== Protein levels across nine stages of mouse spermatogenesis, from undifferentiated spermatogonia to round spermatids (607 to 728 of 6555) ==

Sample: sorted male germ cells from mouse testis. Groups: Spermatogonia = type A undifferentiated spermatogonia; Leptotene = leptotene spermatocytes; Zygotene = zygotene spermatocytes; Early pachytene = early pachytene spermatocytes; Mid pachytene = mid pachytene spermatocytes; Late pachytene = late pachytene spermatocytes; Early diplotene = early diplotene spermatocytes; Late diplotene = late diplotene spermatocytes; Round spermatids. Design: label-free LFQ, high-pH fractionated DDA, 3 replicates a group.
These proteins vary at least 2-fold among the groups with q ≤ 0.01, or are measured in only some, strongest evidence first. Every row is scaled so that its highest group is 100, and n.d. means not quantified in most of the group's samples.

Gene,Spermatogonia,Leptotene,Zygotene,Early pachytene,Mid pachytene,Late pachytene,Early diplotene,Late diplotene,Round spermatids
Ift80,5,11,12,23,78,72,100,84,66
Pcgf6,15,2,3,11,59,100,96,43,25
Mif4gd,1,3,<1,7,48,100,83,87,58
Dnajb3,3,4,3,9,20,27,40,52,100
Aplp2,12,3,26,61,70,62,84,100,63
Cfap43,n.d.,n.d.,<1,2,11,26,100,78,70
B4galnt1,2,n.d.,<1,2,45,100,83,48,42
Fabp5,100,35,22,11,12,8,5,5,13
Dnaaf11,<1,<1,<1,15,69,82,100,80,66
Mybbp1a,100,47,48,47,35,24,18,10,16
Pals1,63,83,92,100,38,13,1,<1,17
Naa10,100,49,35,28,12,11,8,3,4
Fkbp9,100,43,29,27,5,<1,n.d.,n.d.,4
Gsta4,100,28,23,22,11,7,11,7,18
Sh3glb2,100,72,55,36,18,13,8,7,11
Them4,6,11,36,44,42,54,61,100,82
Cds1,5,9,8,11,35,48,65,61,100
Tbc1d2,<1,100,8,13,4,6,7,9,9
Sall4,100,10,2,5,n.d.,n.d.,n.d.,n.d.,<1
Katnal1,5,10,14,17,46,60,64,85,100
Mcm8,54,100,88,39,15,1,1,2,7
Igbp1b,3,2,2,3,18,54,100,62,87
Cndp2,90,10,13,25,55,73,84,90,100
S100a10,100,1,1,1,<1,n.d.,n.d.,n.d.,2
Nono,100,59,52,39,20,14,10,10,15
Sucla2,12,12,17,25,40,54,70,100,90
Ppp1r42,n.d.,n.d.,n.d.,1,1,16,28,85,100
Mlf1,4,19,9,12,58,57,47,46,100
Wdr75,100,74,49,43,25,18,11,6,12
Phpt1,13,11,8,8,29,61,98,91,100
Ift20,7,8,10,16,52,89,73,100,67
Rab36,8,3,7,10,39,73,84,100,52
Arrb2,100,7,7,4,<1,1,n.d.,<1,<1
Arhgap1,100,81,40,34,16,11,9,8,15
Rrp12,69,100,63,48,32,19,11,7,20
Acads,100,24,23,29,17,12,9,7,9
Timeless,57,100,46,30,26,19,11,5,12
Wwc2,9,30,15,31,68,85,94,100,77
Mbd1,20,2,3,18,73,76,100,62,43
Dbil5,16,30,5,7,31,48,75,79,100
Selenbp1/Selenbp2,100,15,4,6,3,<1,<1,2,4
Fdps,100,12,6,7,5,6,7,5,10
Ift46,4,5,11,18,38,31,100,95,70
Wdr54,8,12,7,16,65,59,50,100,98
Anpep,68,100,42,33,9,4,3,2,4
Dync2i2,13,10,11,13,52,86,94,100,94
Cbr3,100,2,1,1,1,<1,n.d.,<1,n.d.
Pik3c2a,10,44,100,58,32,31,27,18,20
Zmynd15,n.d.,<1,n.d.,n.d.,n.d.,n.d.,<1,9,100
L2hgdh,10,24,62,98,78,81,82,99,100
Hsbp1,6,10,14,16,27,43,57,69,100
Myef2,11,23,31,40,68,84,94,100,90
Scp2,100,70,62,50,20,11,10,8,27
Vasp,100,18,19,30,5,1,<1,5,13
Ntmt1,12,3,4,9,34,57,67,100,75
Dock1,100,35,11,7,1,1,1,n.d.,<1
Baz1b,73,100,77,60,36,22,17,11,18
Ankrd13a,8,8,4,9,39,66,100,96,81
Ctsc,100,27,4,16,2,2,n.d.,n.d.,2
Tcp11l2,2,1,21,48,100,98,55,32,22
Pole,60,100,47,19,13,6,<1,<1,5
Atp1a1,100,32,28,26,13,9,8,6,13
Txnrd3,11,18,21,25,43,58,69,87,100
Dst,5,<1,1,3,<1,8,15,40,100
Esyt1,100,6,4,4,<1,<1,<1,5,<1
Ift88,6,3,6,19,80,90,100,77,82
Brcc3dc,2,n.d.,9,28,100,93,56,32,42
Rnf6,3,15,13,42,48,78,78,100,34
Saysd1,3,1,12,9,14,17,22,43,100
Ehmt2,78,100,26,27,1,1,2,2,11
Sirt2,10,37,45,69,87,96,100,87,70
Phf1,8,6,9,32,73,68,63,100,77
Wdr44,18,84,100,65,33,19,11,4,10
Eno4,<1,n.d.,3,n.d.,22,42,99,100,96
Hfm1,9,16,100,79,47,47,12,1,5
Bnc2,100,<1,<1,<1,<1,<1,<1,1,n.d.
Ppp3r2,3,2,2,1,7,14,44,71,100
Rac1,100,73,99,69,54,38,8,2,20
Pdk1,100,1,5,4,<1,<1,n.d.,n.d.,<1
Ment,n.d.,n.d.,2,3,n.d.,<1,3,3,100
Six6os1,n.d.,8,82,100,93,57,34,18,24
Bub1,7,41,100,47,18,15,13,11,22
Cluap1,4,11,13,27,66,85,91,100,96
Gsto1,100,28,27,21,10,8,5,7,10
Dr1,12,13,9,15,42,62,93,100,90
Tmem97,9,7,16,20,33,31,69,95,100
B9d1,4,n.d.,7,33,81,100,91,75,69
Pigo,8,14,35,49,57,71,71,92,100
Cers2,25,4,19,100,64,50,18,12,15
Dnah12,2,<1,2,3,4,41,73,96,100
Cdh2,12,100,87,71,4,2,4,3,4
Pck2,76,100,78,64,26,16,11,8,18
Gapvd1,12,27,52,61,98,100,81,61,64
Ubqln2,100,25,38,29,10,4,3,2,11
Pdk2,58,39,100,82,5,4,5,12,27
Ccdc136,2,2,10,22,51,64,66,87,100
Mfge8,100,43,74,34,12,1,n.d.,n.d.,2
Plcg1,61,100,56,35,20,14,9,5,11
Plekhm2,4,n.d.,2,6,10,23,20,97,100
Tctn2,4,7,16,42,52,68,90,43,100
Fam234a,7,19,58,100,24,5,3,3,5
Shq1,100,72,19,16,6,2,n.d.,n.d.,8
Phyhipl,5,39,96,54,52,57,62,100,85
Kif3a,13,16,10,22,48,63,79,95,100
Ccar2,14,12,16,25,56,81,100,92,72
Kdm1b,100,23,16,5,2,<1,n.d.,n.d.,n.d.
Arl2bp,4,2,3,9,35,43,76,68,100
Naa40,40,3,2,3,15,45,65,100,42
Slc33a1,8,6,23,49,61,94,100,99,88
Pomt1,6,10,18,39,57,63,67,65,100
Ddhd2,22,100,61,43,22,18,9,7,9
Csk,100,33,24,19,11,4,3,2,5
Tst,100,15,20,21,4,2,5,5,11
Hjurp,100,39,1,6,6,1,2,4,<1
Hyls1,6,3,13,29,46,48,51,100,34
Pebp4,n.d.,1,2,3,12,65,100,97,67
Asns,37,100,86,56,30,14,12,11,76
H2bu2/H2bc26/H2bc21,18,76,100,86,23,6,1,8,12
Tex11,30,100,92,48,7,3,<1,n.d.,2
Ppp2r2d,61,100,31,47,7,4,7,2,22
Ctsz,100,21,28,19,9,5,4,n.d.,4
Anp32e,100,42,22,18,14,11,10,6,14